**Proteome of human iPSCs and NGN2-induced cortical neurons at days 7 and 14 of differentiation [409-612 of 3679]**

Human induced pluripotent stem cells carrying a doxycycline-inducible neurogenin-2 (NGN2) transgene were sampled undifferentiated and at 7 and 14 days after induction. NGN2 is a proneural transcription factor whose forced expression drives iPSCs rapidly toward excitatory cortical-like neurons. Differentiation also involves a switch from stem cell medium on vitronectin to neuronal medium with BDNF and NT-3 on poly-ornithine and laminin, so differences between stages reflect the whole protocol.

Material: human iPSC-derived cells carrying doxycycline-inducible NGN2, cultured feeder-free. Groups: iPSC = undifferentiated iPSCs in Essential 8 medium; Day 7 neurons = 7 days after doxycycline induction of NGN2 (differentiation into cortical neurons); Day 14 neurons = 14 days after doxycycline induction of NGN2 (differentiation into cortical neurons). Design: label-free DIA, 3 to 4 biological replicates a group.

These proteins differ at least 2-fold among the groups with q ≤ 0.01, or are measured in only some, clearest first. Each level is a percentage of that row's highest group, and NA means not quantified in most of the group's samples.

  Chromatin assembly factor 1 subunit A (CHAF1A) [Q13111] [iPSC = 100, Day 7 neurons = NA, Day 14 neurons = 11]
  Synaptogyrin-1 (SYNGR1) [O43759] [iPSC = 14, Day 7 neurons = 60, Day 14 neurons = 100]
  Neogenin (NEO1) [Q92859] [iPSC = 14, Day 7 neurons = 75, Day 14 neurons = 100]
  G protein-coupled receptor kinase 5 (GRK5) [P34947] [iPSC = 15, Day 7 neurons = 95, Day 14 neurons = 100]
  Putative phospholipase B-like 2 (PLBD2) [Q8NHP8] [iPSC = 15, Day 7 neurons = 100, Day 14 neurons = 72]
  ATP-dependent (S)-NAD(P)H-hydrate dehydratase (NAXD) [Q8IW45] [iPSC = 9, Day 7 neurons = 76, Day 14 neurons = 100]
  Mitochondrial carnitine/acylcarnitine carrier protein (SLC25A20) [O43772] [iPSC = 16, Day 7 neurons = 100, Day 14 neurons = 99]
  Visinin-like protein 1 (VSNL1) [P62760] [iPSC = 100, Day 7 neurons = 16, Day 14 neurons = 13]
  Tumor protein p53-inducible protein 11 (TP53I11) [O14683] [iPSC = 15, Day 7 neurons = 100, Day 14 neurons = 63]
  T-cell immunomodulatory protein (ITFG1) [Q8TB96] [iPSC = 14, Day 7 neurons = 61, Day 14 neurons = 100]
  Ubiquitin-conjugating enzyme E2 T (UBE2T) [Q9NPD8] [iPSC = 100, Day 7 neurons = 9, Day 14 neurons = 13]
  Ephrin type-A receptor 2 (EPHA2) [P29317] [iPSC = 100, Day 7 neurons = 11, Day 14 neurons = 22]
  Acid ceramidase (ASAH1) [Q13510] [iPSC = 17, Day 7 neurons = 78, Day 14 neurons = 100]
  Tissue alpha-L-fucosidase (FUCA1) [P04066] [iPSC = 15, Day 7 neurons = 54, Day 14 neurons = 100]
  Formin-like protein 2 (FMNL2) [Q96PY5] [iPSC = 15, Day 7 neurons = 100, Day 14 neurons = 76]
  Cytochrome P450 2S1 (CYP2S1) [Q96SQ9] [iPSC = 100, Day 7 neurons = 16, Day 14 neurons = 16]
  Polyhomeotic-like protein 2 (PHC2) [Q8IXK0] [iPSC = 12, Day 7 neurons = 100, Day 14 neurons = 88]
  Dipeptidyl peptidase 2 (DPP7) [Q9UHL4] [iPSC = 10, Day 7 neurons = 50, Day 14 neurons = 100]
  Calmegin (CLGN) [O14967] [iPSC = 12, Day 7 neurons = 73, Day 14 neurons = 100]
  Kinesin-like protein KIF21A (KIF21A) [Q7Z4S6] [iPSC = 16, Day 7 neurons = 63, Day 14 neurons = 100]
  Zinc finger CCCH-type antiviral protein 1 (ZC3HAV1) [Q7Z2W4] [iPSC = 100, Day 7 neurons = 17, Day 14 neurons = 21]
  Sialate O-acetylesterase (SIAE) [Q9HAT2] [iPSC = 13, Day 7 neurons = 77, Day 14 neurons = 100]
  Lysosomal alpha-glucosidase (GAA) [P10253] [iPSC = 15, Day 7 neurons = 100, Day 14 neurons = 76]
  Protein FAM171A2 (FAM171A2) [A8MVW0] [iPSC = 14, Day 7 neurons = 65, Day 14 neurons = 100]
  Active breakpoint cluster region-related protein (ABR) [Q12979] [iPSC = 15, Day 7 neurons = 85, Day 14 neurons = 100]
  Kinesin-like protein KIF3A (KIF3A) [Q9Y496] [iPSC = 16, Day 7 neurons = 89, Day 14 neurons = 100]
  Myotubularin-related protein 5 (SBF1) [O95248] [iPSC = 17, Day 7 neurons = 86, Day 14 neurons = 100]
  Optineurin (OPTN) [Q96CV9] [iPSC = 11, Day 7 neurons = 100, Day 14 neurons = 89]
  Neuronal calcium sensor 1 (NCS1) [P62166] [iPSC = 12, Day 7 neurons = 100, Day 14 neurons = 90]
  SRC kinase signaling inhibitor 1 (SRCIN1) [Q9C0H9] [iPSC = 13, Day 7 neurons = 75, Day 14 neurons = 100]
  Tonsoku-like protein (TONSL) [Q96HA7] [iPSC = 100, Day 7 neurons = 12, Day 14 neurons = 23]
  Disco-interacting protein 2 homolog C (DIP2C) [Q9Y2E4] [iPSC = 12, Day 7 neurons = 88, Day 14 neurons = 100]
  Tumor necrosis factor alpha-induced protein 2 (TNFAIP2) [Q03169] [iPSC = 10, Day 7 neurons = 100, Day 14 neurons = 52]
  Mini-chromosome maintenance complex-binding protein (MCMBP) [Q9BTE3] [iPSC = 100, Day 7 neurons = 15, Day 14 neurons = 18]
  Prominin-1 (PROM1) [O43490] [iPSC = 100, Day 7 neurons = 11, Day 14 neurons = 19]
  Fatty acid-binding protein, heart (FABP3) [P05413] [iPSC = 13, Day 7 neurons = 100, Day 14 neurons = 35]
  RAC-gamma serine/threonine-protein kinase (AKT3) [Q9Y243] [iPSC = 14, Day 7 neurons = 93, Day 14 neurons = 100]
  Nik-related protein kinase (NRK) [Q7Z2Y5] [iPSC = 100, Day 7 neurons = 15, Day 14 neurons = 19]
  Sodium/potassium-transporting ATPase subunit beta-2 (ATP1B2) [P14415] [iPSC = 13, Day 7 neurons = 82, Day 14 neurons = 100]
  Leucine zipper protein 1 (LUZP1) [Q86V48] [iPSC = 100, Day 7 neurons = 17, Day 14 neurons = 17]
  Midasin (MDN1) [Q9NU22] [iPSC = 100, Day 7 neurons = 16, Day 14 neurons = 18]
  Multivesicular body subunit 12B (MVB12B) [Q9H7P6] [iPSC = 13, Day 7 neurons = 100, Day 14 neurons = 92]
  Inactive tyrosine-protein kinase transmembrane receptor ROR1 (ROR1) [Q01973] [iPSC = 100, Day 7 neurons = 13, Day 14 neurons = 14]
  WD repeat-containing protein 7 (WDR7) [Q9Y4E6] [iPSC = 16, Day 7 neurons = 84, Day 14 neurons = 100]
  Echinoderm microtubule-associated protein-like 2 (EML2) [O95834] [iPSC = 14, Day 7 neurons = 100, Day 14 neurons = 69]
  Adenosine 5'-monophosphoramidase HINT3 (HINT3) [Q9NQE9] [iPSC = 12, Day 7 neurons = 73, Day 14 neurons = 100]
  NADH-cytochrome b5 reductase 2 (CYB5R2) [Q6BCY4] [iPSC = 100, Day 7 neurons = 37, Day 14 neurons = 15]
  Filamin-B (FLNB) [O75369] [iPSC = 100, Day 7 neurons = 27, Day 14 neurons = 16]
  Glycogen phosphorylase, brain form (PYGB) [P11216] [iPSC = 17, Day 7 neurons = 100, Day 14 neurons = 88]
  E3 ubiquitin-protein ligase MYCBP2 (MYCBP2) [O75592] [iPSC = 16, Day 7 neurons = 100, Day 14 neurons = 87]
  Protein deacetylase HDAC6 (HDAC6) [Q9UBN7] [iPSC = 17, Day 7 neurons = 99, Day 14 neurons = 100]
  FH1/FH2 domain-containing protein 1 (FHOD1) [Q9Y613] [iPSC = 100, Day 7 neurons = 10, Day 14 neurons = 9]
  Ras GTPase-activating-like protein IQGAP1 (IQGAP1) [P46940] [iPSC = 100, Day 7 neurons = 38, Day 14 neurons = 18]
  E3 ubiquitin-protein ligase RNF181 (RNF181) [Q9P0P0] [iPSC = 100, Day 7 neurons = 22, Day 14 neurons = 13]
  Activin receptor type-2A (ACVR2A) [P27037] [iPSC = 13, Day 7 neurons = 85, Day 14 neurons = 100]
  Glycerol-3-phosphate dehydrogenase 1-like protein (GPD1L) [Q8N335] [iPSC = 13, Day 7 neurons = 64, Day 14 neurons = 100]
  Serine incorporator 1 (SERINC1) [Q9NRX5] [iPSC = 15, Day 7 neurons = 98, Day 14 neurons = 100]
  Adhesion G protein-coupled receptor L3 (ADGRL3) [Q9HAR2] [iPSC = 4, Day 7 neurons = 100, Day 14 neurons = 90]
  Krueppel-like factor 16 (KLF16) [Q9BXK1] [iPSC = 100, Day 7 neurons = 21, Day 14 neurons = 13]
  Na(+)/H(+) exchange regulatory cofactor NHE-RF1 (NHERF1) [O14745] [iPSC = 100, Day 7 neurons = 22, Day 14 neurons = 16]
  Homer protein homolog 3 (HOMER3) [Q9NSC5] [iPSC = 15, Day 7 neurons = 100, Day 14 neurons = 77]
  cAMP-dependent protein kinase type II-beta regulatory subunit (PRKAR2B) [P31323] [iPSC = 15, Day 7 neurons = 60, Day 14 neurons = 100]
  Sphingosine kinase 2 (SPHK2) [Q9NRA0] [iPSC = 15, Day 7 neurons = 99, Day 14 neurons = 100]
  Nucleolar protein 16 (NOP16) [Q9Y3C1] [iPSC = 100, Day 7 neurons = 25, Day 14 neurons = 16]
  Cytoplasmic dynein 1 heavy chain 1 (DYNC1H1) [Q14204] [iPSC = 19, Day 7 neurons = 100, Day 14 neurons = 89]
  Cell growth-regulating nucleolar protein (LYAR) [Q9NX58] [iPSC = 100, Day 7 neurons = 17, Day 14 neurons = 15]
  Condensin complex subunit 3 (NCAPG) [Q9BPX3] [iPSC = 100, Day 7 neurons = 13, Day 14 neurons = 25]
  Keratin, type I cytoskeletal 18 (KRT18) [P05783] [iPSC = 100, Day 7 neurons = 29, Day 14 neurons = 18]
  Ran-binding protein 6 (RANBP6) [O60518] [iPSC = 17, Day 7 neurons = 100, Day 14 neurons = 88]
  Transcription termination factor 2 (TTF2) [Q9UNY4] [iPSC = 100, Day 7 neurons = 13, Day 14 neurons = 15]
  RecQ-like DNA helicase BLM (BLM) [P54132] [iPSC = 100, Day 7 neurons = NA, Day 14 neurons = 11]
  Tyrosine-protein kinase Lyn (LYN) [P07948] [iPSC = 100, Day 7 neurons = 17, Day 14 neurons = 17]
  Serine hydroxymethyltransferase, cytosolic (SHMT1) [P34896] [iPSC = 100, Day 7 neurons = 16, Day 14 neurons = 18]
  Glutamate receptor 4 (GRIA4) [P48058] [iPSC = 14, Day 7 neurons = 51, Day 14 neurons = 100]
  Pericentriolar material 1 protein (PCM1) [Q15154] [iPSC = 100, Day 7 neurons = 17, Day 14 neurons = 20]
  DNA polymerase alpha subunit B (POLA2) [Q14181] [iPSC = 100, Day 7 neurons = 13, Day 14 neurons = 29]
  Annexin A11 (ANXA11) [P50995] [iPSC = 100, Day 7 neurons = 18, Day 14 neurons = 18]
  Cdc42-interacting protein 4 (TRIP10) [Q15642] [iPSC = 100, Day 7 neurons = 27, Day 14 neurons = 14]
  Kinetochore protein NDC80 homolog (NDC80) [O14777] [iPSC = 100, Day 7 neurons = 10, Day 14 neurons = 23]
  Glutamine and serine-rich protein 1 (QSER1) [Q2KHR3] [iPSC = 100, Day 7 neurons = 13, Day 14 neurons = 13]
  Coiled-coil domain-containing protein 86 (CCDC86) [Q9H6F5] [iPSC = 100, Day 7 neurons = 20, Day 14 neurons = 16]
  CAP-Gly domain-containing linker protein 2 (CLIP2) [Q9UDT6] [iPSC = 16, Day 7 neurons = 86, Day 14 neurons = 100]
  LETM1 domain-containing protein 1 (LETMD1) [Q6P1Q0] [iPSC = 15, Day 7 neurons = 75, Day 14 neurons = 100]
  Protein LTV1 homolog (LTV1) [Q96GA3] [iPSC = 100, Day 7 neurons = 12, Day 14 neurons = 16]
  Kinesin-like protein KIF20A (KIF20A) [O95235] [iPSC = 100, Day 7 neurons = NA, Day 14 neurons = 11]
  Guanylate kinase (GUK1) [Q16774] [iPSC = 18, Day 7 neurons = 95, Day 14 neurons = 100]
  Serine/threonine-protein kinase 26 (STK26) [Q9P289] [iPSC = 100, Day 7 neurons = 20, Day 14 neurons = 14]
  Ensconsin (MAP7) [Q14244] [iPSC = 100, Day 7 neurons = 20, Day 14 neurons = 13]
  Signal transducer and activator of transcription 3 (STAT3) [P40763] [iPSC = 100, Day 7 neurons = 18, Day 14 neurons = 22]
  Regulator of G-protein signaling 12 (RGS12) [O14924] [iPSC = 11, Day 7 neurons = 97, Day 14 neurons = 100]
  Chromatin assembly factor 1 subunit B (CHAF1B) [Q13112] [iPSC = 100, Day 7 neurons = NA, Day 14 neurons = 12]
  Ephrin-B3 (EFNB3) [Q15768] [iPSC = 15, Day 7 neurons = 62, Day 14 neurons = 100]
  5'-3' exonuclease PLD3 (PLD3) [Q8IV08] [iPSC = 16, Day 7 neurons = 100, Day 14 neurons = 82]
  CD9 antigen (CD9) [P21926] [iPSC = 100, Day 7 neurons = 15, Day 14 neurons = 15]
  Solute carrier family 22 member 17 (SLC22A17) [Q8WUG5] [iPSC = 15, Day 7 neurons = 100, Day 14 neurons = 99]
  Uveal autoantigen with coiled-coil domains and ankyrin repeats (UACA) [Q9BZF9] [iPSC = 100, Day 7 neurons = 12, Day 14 neurons = 17]
  Glutathione S-transferase Mu 2 (GSTM2) [P28161] [iPSC = 15, Day 7 neurons = 83, Day 14 neurons = 100]
  Vesicle-associated membrane protein 8 (VAMP8) [Q9BV40] [iPSC = 100, Day 7 neurons = 12, Day 14 neurons = 12]
  DENN domain-containing protein 2A (DENND2A) [Q9ULE3] [iPSC = 16, Day 7 neurons = 100, Day 14 neurons = 89]
  Lipase maturation factor 1 (LMF1) [Q96S06] [iPSC = 9, Day 7 neurons = 72, Day 14 neurons = 100]
  Arylsulfatase A (ARSA) [P15289] [iPSC = 16, Day 7 neurons = 94, Day 14 neurons = 100]
  Inactive phospholipase C-like protein 2 (PLCL2) [Q9UPR0] [iPSC = 16, Day 7 neurons = 100, Day 14 neurons = 73]
  Mitogen-activated protein kinase 8 (MAPK8) [P45983] [iPSC = 18, Day 7 neurons = 100, Day 14 neurons = 88]
  Arf-GAP with SH3 domain, ANK repeat and PH domain-containing protein 1 (ASAP1) [Q9ULH1] [iPSC = 15, Day 7 neurons = 77, Day 14 neurons = 100]
  Neutral amino acid transporter B(0) (SLC1A5) [Q15758] [iPSC = 100, Day 7 neurons = 17, Day 14 neurons = 26]
  Signal peptidase complex catalytic subunit SEC11C (SEC11C) [Q9BY50] [iPSC = 15, Day 7 neurons = 82, Day 14 neurons = 100]
  Kinetochore-associated protein 1 (KNTC1) [P50748] [iPSC = 100, Day 7 neurons = 16, Day 14 neurons = 25]
  Unconventional myosin-VI (MYO6) [Q9UM54] [iPSC = 19, Day 7 neurons = 100, Day 14 neurons = 77]
  Zinc finger C2HC domain-containing protein 1A (ZC2HC1A) [Q96GY0] [iPSC = 13, Day 7 neurons = 100, Day 14 neurons = 99]
  Tyrosine-protein kinase Fyn (FYN) [P06241] [iPSC = 5, Day 7 neurons = 100, Day 14 neurons = 100]
  Adenylate cyclase type 9 (ADCY9) [O60503] [iPSC = 13, Day 7 neurons = 78, Day 14 neurons = 100]
  Septin-10 (SEPTIN10) [Q9P0V9] [iPSC = 100, Day 7 neurons = 18, Day 14 neurons = 18]
  Inactive hydroxysteroid dehydrogenase-like protein 1 (HSDL1) [Q3SXM5] [iPSC = 18, Day 7 neurons = 75, Day 14 neurons = 100]
  Kelch-like protein 42 (KLHL42) [Q9P2K6] [iPSC = 17, Day 7 neurons = 100, Day 14 neurons = 85]
  Cyclin-dependent kinase 4 (CDK4) [P11802] [iPSC = 100, Day 7 neurons = 9, Day 14 neurons = 16]
  Interferon-induced protein with tetratricopeptide repeats 5 (IFIT5) [Q13325] [iPSC = 17, Day 7 neurons = 81, Day 14 neurons = 100]
  Stathmin-3 (STMN3) [Q9NZ72] [iPSC = 10, Day 7 neurons = 100, Day 14 neurons = 60]
  Polyhomeotic-like protein 1 (PHC1) [P78364] [iPSC = 100, Day 7 neurons = 17, Day 14 neurons = 18]
  ADP-ribosylation factor-like protein 8A (ARL8A) [Q96BM9] [iPSC = 19, Day 7 neurons = 80, Day 14 neurons = 100]
  Protein timeless homolog (TIMELESS) [Q9UNS1] [iPSC = 100, Day 7 neurons = 9, Day 14 neurons = 23]
  Protein unc-13 homolog B (UNC13B) [O14795] [iPSC = 18, Day 7 neurons = 97, Day 14 neurons = 100]
  Mothers against decapentaplegic homolog 3 (SMAD3) [P84022] [iPSC = 100, Day 7 neurons = 13, Day 14 neurons = 55]
  Seipin (BSCL2) [Q96G97] [iPSC = 16, Day 7 neurons = 92, Day 14 neurons = 100]
  Beta-enolase (ENO3) [P13929] [iPSC = 8, Day 7 neurons = 100, Day 14 neurons = 48]
  G-protein coupled receptor family C group 5 member B (GPRC5B) [Q9NZH0] [iPSC = 100, Day 7 neurons = 15, Day 14 neurons = 21]
  GTP-binding protein Di-Ras2 (DIRAS2) [Q96HU8] [iPSC = NA, Day 7 neurons = 13, Day 14 neurons = 100]
  Cysteine and glycine-rich protein 2 (CSRP2) [Q16527] [iPSC = 100, Day 7 neurons = 14, Day 14 neurons = 17]
  Melanocyte protein PMEL (PMEL) [P40967] [iPSC = 4, Day 7 neurons = 100, Day 14 neurons = 86]
  E3 ubiquitin-protein ligase RAD18 (RAD18) [Q9NS91] [iPSC = 100, Day 7 neurons = NA, Day 14 neurons = 15]
  Extracellular matrix organizing protein FRAS1 (FRAS1) [Q86XX4] [iPSC = 100, Day 7 neurons = 10, Day 14 neurons = 15]
  SH3 and PX domain-containing protein 2A (SH3PXD2A) [Q5TCZ1] [iPSC = 13, Day 7 neurons = 100, Day 14 neurons = 75]
  Dickkopf-related protein 3 (DKK3) [Q9UBP4] [iPSC = 15, Day 7 neurons = 62, Day 14 neurons = 100]
  Protein kinase C gamma type (PRKCG) [P05129] [iPSC = 16, Day 7 neurons = 100, Day 14 neurons = 90]
  EH domain-containing protein 4 (EHD4) [Q9H223] [iPSC = 100, Day 7 neurons = 17, Day 14 neurons = 18]
  c-Myc-binding protein (MYCBP) [Q99417] [iPSC = 100, Day 7 neurons = 36, Day 14 neurons = 17]
  Centrosomal protein of 131 kDa (CEP131) [Q9UPN4] [iPSC = 100, Day 7 neurons = 10, Day 14 neurons = 29]
  Cyclin-dependent kinase 2 (CDK2) [P24941] [iPSC = 100, Day 7 neurons = 17, Day 14 neurons = 35]
  DNA polymerase delta subunit 2 (POLD2) [P49005] [iPSC = 100, Day 7 neurons = 17, Day 14 neurons = 35]
  Adipocyte plasma membrane-associated protein (APMAP) [Q9HDC9] [iPSC = 18, Day 7 neurons = 100, Day 14 neurons = 92]
  DNA excision repair protein ERCC-6-like (ERCC6L) [Q2NKX8] [iPSC = 100, Day 7 neurons = 14, Day 14 neurons = 21]
  Nucleolar and coiled-body phosphoprotein 1 (NOLC1) [Q14978] [iPSC = 100, Day 7 neurons = 19, Day 14 neurons = 18]
  Calcium/calmodulin-dependent protein kinase kinase 2 (CAMKK2) [Q96RR4] [iPSC = 14, Day 7 neurons = 93, Day 14 neurons = 100]
  Probable glutathione peroxidase 8 (GPX8) [Q8TED1] [iPSC = 100, Day 7 neurons = 12, Day 14 neurons = 27]
  Ras-related protein Rab-4B (RAB4B) [P61018] [iPSC = 19, Day 7 neurons = 100, Day 14 neurons = 87]
  Pleiotrophin (PTN) [P21246] [iPSC = 12, Day 7 neurons = 24, Day 14 neurons = 100]
  Tight junction protein 1 (TJP1) [Q07157] [iPSC = 100, Day 7 neurons = 26, Day 14 neurons = 19]
  Leucine-rich repeat flightless-interacting protein 1 (LRRFIP1) [Q32MZ4] [iPSC = 100, Day 7 neurons = 27, Day 14 neurons = 13]
  Tubulin beta-2B chain (TUBB2B) [Q9BVA1] [iPSC = 16, Day 7 neurons = 100, Day 14 neurons = 97]
  Ephrin type-B receptor 2 (EPHB2) [P29323] [iPSC = 16, Day 7 neurons = 100, Day 14 neurons = 100]
  Isocitrate dehydrogenase [NADP], mitochondrial (IDH2) [P48735] [iPSC = 21, Day 7 neurons = 92, Day 14 neurons = 100]
  Kinesin-like protein KIF2C (KIF2C) [Q99661] [iPSC = 100, Day 7 neurons = 8, Day 14 neurons = 17]
  Histone deacetylase 8 (HDAC8) [Q9BY41] [iPSC = 13, Day 7 neurons = 88, Day 14 neurons = 100]
  Unconventional myosin-XVIIIa (MYO18A) [Q92614] [iPSC = 21, Day 7 neurons = 100, Day 14 neurons = 83]
  ADP-ribosylation factor-like protein 6 (ARL6) [Q9H0F7] [iPSC = 17, Day 7 neurons = 91, Day 14 neurons = 100]
  Ras-related protein Rab-34 (RAB34) [Q9BZG1] [iPSC = 100, Day 7 neurons = 17, Day 14 neurons = 14]
  Laminin subunit gamma-1 (LAMC1) [P11047] [iPSC = 100, Day 7 neurons = 19, Day 14 neurons = 28]
  Galectin-3-binding protein (LGALS3BP) [Q08380] [iPSC = 20, Day 7 neurons = 85, Day 14 neurons = 100]
  Regulator of G-protein signaling 10 (RGS10) [O43665] [iPSC = 14, Day 7 neurons = 100, Day 14 neurons = 52]
  MORF4 family-associated protein 1 (MRFAP1) [Q9Y605] [iPSC = 100, Day 7 neurons = 19, Day 14 neurons = 18]
  FMR1-interacting protein NUFIP2 (NUFIP2) [Q7Z417] [iPSC = 100, Day 7 neurons = 22, Day 14 neurons = 18]
  Phosphatidylinositol-3-phosphate phosphatase MTMR7 (MTMR7) [Q9Y216] [iPSC = 13, Day 7 neurons = 93, Day 14 neurons = 100]
  Keratin, type II cytoskeletal 8 (KRT8) [P05787] [iPSC = 100, Day 7 neurons = 33, Day 14 neurons = 20]
  Macrophage-capping protein (CAPG) [P40121] [iPSC = 100, Day 7 neurons = 36, Day 14 neurons = 12]
  Signal transducer and activator of transcription 1-alpha/beta (STAT1) [P42224] [iPSC = 100, Day 7 neurons = 20, Day 14 neurons = 30]
  Protein mono-ADP-ribosyltransferase PARP4 (PARP4) [Q9UKK3] [iPSC = 18, Day 7 neurons = 100, Day 14 neurons = 57]
  ATPase family AAA domain-containing protein 2 (ATAD2) [Q6PL18] [iPSC = 100, Day 7 neurons = 11, Day 14 neurons = 47]
  Dipeptidyl peptidase 4 (DPP4) [P27487] [iPSC = 12, Day 7 neurons = 100, Day 14 neurons = 75]
  Tumor necrosis factor receptor superfamily member 16 (NGFR) [P08138] [iPSC = 14, Day 7 neurons = 96, Day 14 neurons = 100]
  Ribosome biogenesis protein WDR12 (WDR12) [Q9GZL7] [iPSC = 100, Day 7 neurons = 23, Day 14 neurons = 17]
  E3 ubiquitin-protein ligase HECW2 (HECW2) [Q9P2P5] [iPSC = 16, Day 7 neurons = 100, Day 14 neurons = 91]
  PIN2/TERF1-interacting telomerase inhibitor 1 (PINX1) [Q96BK5] [iPSC = 100, Day 7 neurons = 8, Day 14 neurons = 9]
  Homeobox protein TGIF1 (TGIF1) [Q15583] [iPSC = 100, Day 7 neurons = NA, Day 14 neurons = 9]
  Cationic amino acid transporter 3 (SLC7A3) [Q8WY07] [iPSC = 100, Day 7 neurons = NA, Day 14 neurons = 14]
  DNA ligase 4 (LIG4) [P49917] [iPSC = 16, Day 7 neurons = 100, Day 14 neurons = 87]
  DNA polymerase epsilon subunit 3 (POLE3) [Q9NRF9] [iPSC = 100, Day 7 neurons = 14, Day 14 neurons = 26]
  Mitotic spindle assembly checkpoint protein MAD2A (MAD2L1) [Q13257] [iPSC = 100, Day 7 neurons = 18, Day 14 neurons = 30]
  Butyrophilin subfamily 2 member A1 (BTN2A1) [Q7KYR7] [iPSC = 20, Day 7 neurons = 81, Day 14 neurons = 100]
  PRKCA-binding protein (PICK1) [Q9NRD5] [iPSC = 18, Day 7 neurons = 71, Day 14 neurons = 100]
  SUN domain-containing protein 2 (SUN2) [Q9UH99] [iPSC = 18, Day 7 neurons = 97, Day 14 neurons = 100]
  Sorting nexin-29 (SNX29) [Q8TEQ0] [iPSC = 15, Day 7 neurons = 100, Day 14 neurons = 94]
  Vesicle-associated membrane protein 3 (VAMP3) [Q15836] [iPSC = 15, Day 7 neurons = 82, Day 14 neurons = 100]
  Coiled-coil domain-containing protein 22 (CCDC22) [O60826] [iPSC = 19, Day 7 neurons = 92, Day 14 neurons = 100]
  Fibrillin-2 (FBN2) [P35556] [iPSC = 100, Day 7 neurons = NA, Day 14 neurons = 10]
  28S rRNA (cytosine(4447)-C(5))-methyltransferase (NOP2) [P46087] [iPSC = 100, Day 7 neurons = 22, Day 14 neurons = 22]
  Phosphatidylinositol 5-phosphate 4-kinase type-2 beta (PIP4K2B) [P78356] [iPSC = 18, Day 7 neurons = 77, Day 14 neurons = 100]
  Arf-GAP with Rho-GAP domain, ANK repeat and PH domain-containing protein 3 (ARAP3) [Q8WWN8] [iPSC = 100, Day 7 neurons = 17, Day 14 neurons = 19]
  Vinculin (VCL) [P18206] [iPSC = 100, Day 7 neurons = 31, Day 14 neurons = 19]
  Immunity-related GTPase family Q protein (IRGQ) [Q8WZA9] [iPSC = 17, Day 7 neurons = 100, Day 14 neurons = 75]
  Galactocerebrosidase (GALC) [P54803] [iPSC = 20, Day 7 neurons = 71, Day 14 neurons = 100]
  Actin-binding protein WASF3 (WASF3) [Q9UPY6] [iPSC = 14, Day 7 neurons = 46, Day 14 neurons = 100]
  Thioredoxin-related transmembrane protein 4 (TMX4) [Q9H1E5] [iPSC = 15, Day 7 neurons = 77, Day 14 neurons = 100]
  Protein SCAF11 (SCAF11) [Q99590] [iPSC = 100, Day 7 neurons = 21, Day 14 neurons = 17]
  Seizure 6-like protein 2 (SEZ6L2) [Q6UXD5] [iPSC = 14, Day 7 neurons = 100, Day 14 neurons = 72]
  Dedicator of cytokinesis protein 3 (DOCK3) [Q8IZD9] [iPSC = 17, Day 7 neurons = 97, Day 14 neurons = 100]
  Pleckstrin homology-like domain family B member 2 (PHLDB2) [Q86SQ0] [iPSC = 100, Day 7 neurons = NA, Day 14 neurons = 12]
  Plasma membrane calcium-transporting ATPase 1 (ATP2B1) [P20020] [iPSC = 22, Day 7 neurons = 96, Day 14 neurons = 100]
  ATP-dependent 6-phosphofructokinase, muscle type (PFKM) [P08237] [iPSC = 22, Day 7 neurons = 98, Day 14 neurons = 100]
  Phosphatidylinositide phosphatase SAC2 (INPP5F) [Q9Y2H2] [iPSC = 20, Day 7 neurons = 92, Day 14 neurons = 100]
  Protein ECT2 (ECT2) [Q9H8V3] [iPSC = 100, Day 7 neurons = NA, Day 14 neurons = 14]
  Dynactin subunit 1 (DCTN1) [Q14203] [iPSC = 22, Day 7 neurons = 100, Day 14 neurons = 86]
  Vesicle-associated membrane protein 1 (VAMP1) [P23763] [iPSC = 7, Day 7 neurons = 100, Day 14 neurons = 99]
  Prolyl 3-hydroxylase 3 (P3H3) [Q8IVL6] [iPSC = 100, Day 7 neurons = 15, Day 14 neurons = 16]
  Zinc finger protein 316 (ZNF316) [A6NFI3] [iPSC = 12, Day 7 neurons = 99, Day 14 neurons = 100]
  MICOS complex subunit MIC27 (APOOL) [Q6UXV4] [iPSC = 21, Day 7 neurons = 100, Day 14 neurons = 98]